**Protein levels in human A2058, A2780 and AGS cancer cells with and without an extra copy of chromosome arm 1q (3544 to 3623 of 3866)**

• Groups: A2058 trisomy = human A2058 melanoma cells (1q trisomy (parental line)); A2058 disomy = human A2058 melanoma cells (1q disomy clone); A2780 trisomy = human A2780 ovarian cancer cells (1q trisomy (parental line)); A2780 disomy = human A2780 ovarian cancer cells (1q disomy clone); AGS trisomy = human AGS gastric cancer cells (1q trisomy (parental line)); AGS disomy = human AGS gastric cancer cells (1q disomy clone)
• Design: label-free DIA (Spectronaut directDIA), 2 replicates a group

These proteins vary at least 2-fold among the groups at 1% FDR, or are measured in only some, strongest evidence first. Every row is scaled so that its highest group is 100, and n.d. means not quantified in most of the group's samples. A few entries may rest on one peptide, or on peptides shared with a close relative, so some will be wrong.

• Bromodomain-containing protein 2 (BRD2)	A2058 trisomy = 100, A2058 disomy = 85, A2780 trisomy = 69, A2780 disomy = 67, AGS trisomy = 53, AGS disomy = 49
• 5'-AMP-activated protein kinase subunit beta-2 (PRKAB2)	A2058 trisomy = 86, A2058 disomy = 44, A2780 trisomy = 100, A2780 disomy = 67, AGS trisomy = 61, AGS disomy = 56
• Erlin-1 (ERLIN1)	A2058 trisomy = 65, A2058 disomy = 100, A2780 trisomy = 80, A2780 disomy = 52, AGS trisomy = 32, AGS disomy = 48
• Metal cation symporter ZIP14 (SLC39A14)	A2058 trisomy = 87, A2058 disomy = 100, A2780 trisomy = 46, A2780 disomy = 54, AGS trisomy = 70, AGS disomy = 56
• E3 ubiquitin-protein ligase RNF14 (RNF14)	A2058 trisomy = 91, A2058 disomy = 100, A2780 trisomy = 38, A2780 disomy = 51, AGS trisomy = 63, AGS disomy = 64
• Peptidyl-prolyl cis-trans isomerase FKBP3 (FKBP3)	A2058 trisomy = 50, A2058 disomy = 50, A2780 trisomy = 56, A2780 disomy = 55, AGS trisomy = 100, AGS disomy = 100
• Integral membrane protein GPR180 (GPR180)	A2058 trisomy = 93, A2058 disomy = 100, A2780 trisomy = 52, A2780 disomy = 48, AGS trisomy = 57, AGS disomy = 77
• Lysine-specific demethylase 2A (KDM2A)	A2058 trisomy = 76, A2058 disomy = 100, A2780 trisomy = 64, A2780 disomy = 48, AGS trisomy = 68, AGS disomy = 75
• Ankyrin repeat domain-containing protein 54 (ANKRD54)	A2058 trisomy = 100, A2058 disomy = 71, A2780 trisomy = 55, A2780 disomy = 67, AGS trisomy = 50, AGS disomy = 48
• HMG domain-containing protein 4 (HMGXB4)	A2058 trisomy = 39, A2058 disomy = 51, A2780 trisomy = 100, A2780 disomy = 70, AGS trisomy = 36, AGS disomy = 40
• Zinc finger CCHC domain-containing protein 17 (ZCCHC17)	A2058 trisomy = 100, A2058 disomy = 68, A2780 trisomy = 53, A2780 disomy = 56, AGS trisomy = 48, AGS disomy = 59
• Mitochondrial glycine transporter (SLC25A38)	A2058 trisomy = 41, A2058 disomy = 32, A2780 trisomy = 80, A2780 disomy = 100, AGS trisomy = 49, AGS disomy = 35
• Cyclin-dependent kinase 2-interacting protein (CINP)	A2058 trisomy = 95, A2058 disomy = 100, A2780 trisomy = 53, A2780 disomy = 49, AGS trisomy = 51, AGS disomy = 41
• Dystrobrevin beta (DTNB)	A2058 trisomy = 51, A2058 disomy = 47, A2780 trisomy = 65, A2780 disomy = 44, AGS trisomy = 100, AGS disomy = 68
• Protein MIS12 homolog (MIS12)	A2058 trisomy = 72, A2058 disomy = 39, A2780 trisomy = 100, A2780 disomy = 83, AGS trisomy = 61, AGS disomy = 45
• Copine-2 (CPNE2)	A2058 trisomy = 74, A2058 disomy = 100, A2780 trisomy = 47, A2780 disomy = 66, AGS trisomy = 71, AGS disomy = 74
• Peptidyl-prolyl cis-trans isomerase NIMA-interacting 4 (PIN4)	A2058 trisomy = 53, A2058 disomy = 44, A2780 trisomy = 56, A2780 disomy = 47, AGS trisomy = 98, AGS disomy = 100
• Cytochrome c1, heme protein, mitochondrial (CYC1)	A2058 trisomy = 79, A2058 disomy = 100, A2780 trisomy = 55, A2780 disomy = 67, AGS trisomy = 44, AGS disomy = 47
• V-type proton ATPase subunit G 1 (ATP6V1G1)	A2058 trisomy = 100, A2058 disomy = 85, A2780 trisomy = 51, A2780 disomy = 58, AGS trisomy = 50, AGS disomy = 55
• StAR-related lipid transfer protein 3 (STARD3)	A2058 trisomy = 100, A2058 disomy = 96, A2780 trisomy = 32, A2780 disomy = 54, AGS trisomy = 48, AGS disomy = 32
• Beta-parvin (PARVB)	A2058 trisomy = 100, A2058 disomy = 97, A2780 trisomy = 44, A2780 disomy = 63, AGS trisomy = 45, AGS disomy = 49
• WASH complex subunit 3 (WASHC3)	A2058 trisomy = 70, A2058 disomy = 100, A2780 trisomy = 47, A2780 disomy = 57, AGS trisomy = 59, AGS disomy = 60
• Arfaptin-2 (ARFIP2)	A2058 trisomy = 99, A2058 disomy = 100, A2780 trisomy = 43, A2780 disomy = 48, AGS trisomy = 72, AGS disomy = 80
• 2-hydroxyacyl-CoA lyase 2 (ILVBL)	A2058 trisomy = 81, A2058 disomy = 86, A2780 trisomy = 100, A2780 disomy = 67, AGS trisomy = 39, AGS disomy = 41
• Mediator of RNA polymerase II transcription subunit 15 (MED15)	A2058 trisomy = 74, A2058 disomy = 73, A2780 trisomy = 50, A2780 disomy = 52, AGS trisomy = 87, AGS disomy = 100
• Small ribosomal subunit protein bS16m (MRPS16)	A2058 trisomy = 92, A2058 disomy = 100, A2780 trisomy = 81, A2780 disomy = 94, AGS trisomy = 49, AGS disomy = 55
• Phosphatase and actin regulator 2 (PHACTR2)	A2058 trisomy = 33, A2058 disomy = 44, A2780 trisomy = 39, A2780 disomy = 50, AGS trisomy = 100, AGS disomy = 76
• Ubiquinol-cytochrome c reductase complex assembly factor 4 (UQCC4)	A2058 trisomy = 100, A2058 disomy = 96, A2780 trisomy = 38, A2780 disomy = 45, AGS trisomy = 39, AGS disomy = 39
• Probable ATP-dependent RNA helicase DDX28 (DDX28)	A2058 trisomy = 66, A2058 disomy = 60, A2780 trisomy = 100, A2780 disomy = 82, AGS trisomy = 47, AGS disomy = 52
• Lysine-specific demethylase 5B (KDM5B)	A2058 trisomy = 41, A2058 disomy = 38, A2780 trisomy = 100, A2780 disomy = 64, AGS trisomy = 56, AGS disomy = 57
• CUGBP Elav-like family member 2 (CELF2)	A2058 trisomy = 85, A2058 disomy = 100, A2780 trisomy = 45, A2780 disomy = 51, AGS trisomy = 91, AGS disomy = 85
• Dol-P-Man:Man(5)GlcNAc(2)-PP-Dol alpha-1,3-mannosyltransferase (ALG3)	A2058 trisomy = 53, A2058 disomy = 100, A2780 trisomy = 61, A2780 disomy = 53, AGS trisomy = 37, AGS disomy = 32
• Retinol dehydrogenase 13 (RDH13)	A2058 trisomy = 53, A2058 disomy = 50, A2780 trisomy = 69, A2780 disomy = 75, AGS trisomy = 93, AGS disomy = 100
• 8-oxo-dGDP phosphatase NUDT18 (NUDT18)	A2058 trisomy = 43, A2058 disomy = 41, A2780 trisomy = 63, A2780 disomy = 100, AGS trisomy = 72, AGS disomy = 78
• E3 ubiquitin-protein ligase CBL-B (CBLB)	A2058 trisomy = 100, A2058 disomy = 95, A2780 trisomy = 94, A2780 disomy = 60, AGS trisomy = 55, AGS disomy = 49
• Thiamine transporter 1 (SLC19A2)	A2058 trisomy = 100, A2058 disomy = 39, A2780 trisomy = 89, A2780 disomy = 63, AGS trisomy = 73, AGS disomy = 50
• Cysteine and histidine-rich protein 1 (CYHR1)	A2058 trisomy = 62, A2058 disomy = 100, A2780 trisomy = 41, A2780 disomy = 56, AGS trisomy = 74, AGS disomy = 69
• Death domain-associated protein 6 (DAXX)	A2058 trisomy = 98, A2058 disomy = 100, A2780 trisomy = 56, A2780 disomy = 50, AGS trisomy = 50, AGS disomy = 52
• Pogo transposable element with KRAB domain (POGK)	A2058 trisomy = 92, A2058 disomy = 60, A2780 trisomy = 84, A2780 disomy = 49, AGS trisomy = 100, AGS disomy = 64
• Centriolar coiled-coil protein of 110 kDa (CCP110)	A2058 trisomy = 33, A2058 disomy = 33, A2780 trisomy = 100, A2780 disomy = 97, AGS trisomy = n.d., AGS disomy = 38
• Centrosomal protein of 131 kDa (CEP131)	A2058 trisomy = 54, A2058 disomy = 48, A2780 trisomy = 81, A2780 disomy = 100, AGS trisomy = 66, AGS disomy = 46
• LIM and senescent cell antigen-like-containing domain protein 3 (LIMS3/LIMS4)	A2058 trisomy = 43, A2058 disomy = 100, A2780 trisomy = n.d., A2780 disomy = n.d., AGS trisomy = n.d., AGS disomy = n.d.
• DNA polymerase epsilon subunit 2 (POLE2)	A2058 trisomy = 55, A2058 disomy = 45, A2780 trisomy = 100, A2780 disomy = 84, AGS trisomy = 63, AGS disomy = 44
• ADP-ribosylation factor-like protein 5A (ARL5A)	A2058 trisomy = 59, A2058 disomy = 53, A2780 trisomy = 98, A2780 disomy = 100, AGS trisomy = 46, AGS disomy = 48
• Dual specificity mitogen-activated protein kinase kinase 7 (MAP2K7)	A2058 trisomy = 55, A2058 disomy = 49, A2780 trisomy = 89, A2780 disomy = 100, AGS trisomy = 79, AGS disomy = 72
• Adhesion G protein-coupled receptor E5 (ADGRE5)	A2058 trisomy = 62, A2058 disomy = 100, A2780 trisomy = 47, A2780 disomy = 48, AGS trisomy = 61, AGS disomy = 70
• Threonylcarbamoyladenosine tRNA methylthiotransferase (CDKAL1)	A2058 trisomy = 81, A2058 disomy = 100, A2780 trisomy = 64, A2780 disomy = 41, AGS trisomy = 53, AGS disomy = 67
• WD repeat, SAM and U-box domain-containing protein 1 (WDSUB1)	A2058 trisomy = 51, A2058 disomy = 46, A2780 trisomy = 85, A2780 disomy = 100, AGS trisomy = 45, AGS disomy = 51
• NGFI-A-binding protein 1 (NAB1)	A2058 trisomy = 100, A2058 disomy = 72, A2780 trisomy = 67, A2780 disomy = 71, AGS trisomy = 68, AGS disomy = 34
• Integrin-linked kinase-associated serine/threonine phosphatase 2C (ILKAP)	A2058 trisomy = 72, A2058 disomy = 49, A2780 trisomy = 72, A2780 disomy = 96, AGS trisomy = 100, AGS disomy = 93
• U3 small nucleolar RNA-associated protein 18 homolog (UTP18)	A2058 trisomy = 48, A2058 disomy = 53, A2780 trisomy = 100, A2780 disomy = 94, AGS trisomy = 54, AGS disomy = 53
• RNA guanine-N7 methyltransferase activating subunit (RAMAC)	A2058 trisomy = 100, A2058 disomy = 75, A2780 trisomy = 37, A2780 disomy = 47, AGS trisomy = 57, AGS disomy = 59
• Multiple inositol polyphosphate phosphatase 1 (MINPP1)	A2058 trisomy = 71, A2058 disomy = 100, A2780 trisomy = 62, A2780 disomy = 84, AGS trisomy = 47, AGS disomy = 48
• PHD finger protein 23 (PHF23)	A2058 trisomy = 90, A2058 disomy = 87, A2780 trisomy = 100, A2780 disomy = 88, AGS trisomy = 50, AGS disomy = 49
• Cell cycle control protein 50B (TMEM30B)	A2058 trisomy = 39, A2058 disomy = 49, A2780 trisomy = 100, A2780 disomy = 67, AGS trisomy = 47, AGS disomy = 50
• SAC3 domain-containing protein 1 (SAC3D1)	A2058 trisomy = 82, A2058 disomy = 66, A2780 trisomy = 100, A2780 disomy = 83, AGS trisomy = 59, AGS disomy = 47
• Polycomb group RING finger protein 6 (PCGF6)	A2058 trisomy = 46, A2058 disomy = 57, A2780 trisomy = 100, A2780 disomy = 82, AGS trisomy = 40, AGS disomy = 34
• Proteasomal ubiquitin receptor ADRM1 (ADRM1)	A2058 trisomy = 62, A2058 disomy = 72, A2780 trisomy = 49, A2780 disomy = 56, AGS trisomy = 91, AGS disomy = 100
• SH3 domain-binding protein 5-like (SH3BP5L)	A2058 trisomy = 100, A2058 disomy = 51, A2780 trisomy = 44, A2780 disomy = 41, AGS trisomy = 84, AGS disomy = 65
• Ubiquitin-conjugating enzyme E2 R1 (CDC34)	A2058 trisomy = 53, A2058 disomy = 49, A2780 trisomy = 78, A2780 disomy = 83, AGS trisomy = 86, AGS disomy = 100
• G patch domain-containing protein 1 (GPATCH1)	A2058 trisomy = 49, A2058 disomy = 62, A2780 trisomy = 36, A2780 disomy = 42, AGS trisomy = 100, AGS disomy = 91
• Sulfiredoxin-1 (SRXN1)	A2058 trisomy = 74, A2058 disomy = 100, A2780 trisomy = 46, A2780 disomy = 54, AGS trisomy = 75, AGS disomy = 60
• Bleomycin hydrolase (BLMH)	A2058 trisomy = 100, A2058 disomy = 69, A2780 trisomy = 72, A2780 disomy = 87, AGS trisomy = 48, AGS disomy = 55
• Conserved oligomeric Golgi complex subunit 6 (COG6)	A2058 trisomy = 91, A2058 disomy = 84, A2780 trisomy = 49, A2780 disomy = 60, AGS trisomy = 100, AGS disomy = 82
• Transcription initiation factor IIE subunit beta (GTF2E2)	A2058 trisomy = 49, A2058 disomy = 55, A2780 trisomy = 100, A2780 disomy = 86, AGS trisomy = 57, AGS disomy = 64
• Protein FAM50A (FAM50A)	A2058 trisomy = 60, A2058 disomy = 57, A2780 trisomy = 37, A2780 disomy = 58, AGS trisomy = 97, AGS disomy = 100
• Phosphorylase b kinase regulatory subunit alpha, liver isoform (PHKA2)	A2058 trisomy = 34, A2058 disomy = 42, A2780 trisomy = 82, A2780 disomy = 100, AGS trisomy = 59, AGS disomy = 81
• Mitochondrial fission regulator 1-like (MTFR1L)	A2058 trisomy = 56, A2058 disomy = 45, A2780 trisomy = 78, A2780 disomy = 100, AGS trisomy = 54, AGS disomy = 62
• Protein MCM10 homolog (MCM10)	A2058 trisomy = 37, A2058 disomy = 39, A2780 trisomy = 100, A2780 disomy = 58, AGS trisomy = 44, AGS disomy = 34
• Endoplasmic reticulum lectin 1 (ERLEC1)	A2058 trisomy = 59, A2058 disomy = 100, A2780 trisomy = 57, A2780 disomy = 63, AGS trisomy = 49, AGS disomy = 55
• Acyl-CoA:lysophosphatidylglycerol acyltransferase 1 (LPGAT1)	A2058 trisomy = 100, A2058 disomy = 89, A2780 trisomy = 97, A2780 disomy = 35, AGS trisomy = 85, AGS disomy = 66
• Friend leukemia integration 1 transcription factor (FLI1)	A2058 trisomy = 41, A2058 disomy = 100, A2780 trisomy = n.d., A2780 disomy = n.d., AGS trisomy = n.d., AGS disomy = n.d.
• Transmembrane reductase CYB561D2 (CYB561D2)	A2058 trisomy = 71, A2058 disomy = 100, A2780 trisomy = 58, A2780 disomy = 49, AGS trisomy = 68, AGS disomy = 72
• Carbonic anhydrase 14 (CA14)	A2058 trisomy = 50, A2058 disomy = 36, A2780 trisomy = 100, A2780 disomy = 56, AGS trisomy = 77, AGS disomy = n.d.
• Rho GTPase-activating protein 32 (ARHGAP32)	A2058 trisomy = 95, A2058 disomy = 56, A2780 trisomy = 45, A2780 disomy = 39, AGS trisomy = 100, AGS disomy = 75
• Glyceraldehyde-3-phosphate dehydrogenase (GAPDH)	A2058 trisomy = 89, A2058 disomy = 100, A2780 trisomy = 43, A2780 disomy = 46, AGS trisomy = 67, AGS disomy = 68
• NADH dehydrogenase [ubiquinone] iron-sulfur protein 4, mitochondrial (NDUFS4)	A2058 trisomy = 50, A2058 disomy = 52, A2780 trisomy = 88, A2780 disomy = 100, AGS trisomy = 58, AGS disomy = 64
• Mitochondrial import inner membrane translocase subunit Tim8 A (TIMM8A)	A2058 trisomy = 100, A2058 disomy = 95, A2780 trisomy = 73, A2780 disomy = 74, AGS trisomy = 47, AGS disomy = 46
• Nucleolar and spindle-associated protein 1 (NUSAP1)	A2058 trisomy = 84, A2058 disomy = 94, A2780 trisomy = 60, A2780 disomy = 37, AGS trisomy = 100, AGS disomy = 88
• E3 SUMO-protein ligase PIAS1 (PIAS1)	A2058 trisomy = 38, A2058 disomy = 68, A2780 trisomy = 50, A2780 disomy = 43, AGS trisomy = 100, AGS disomy = 73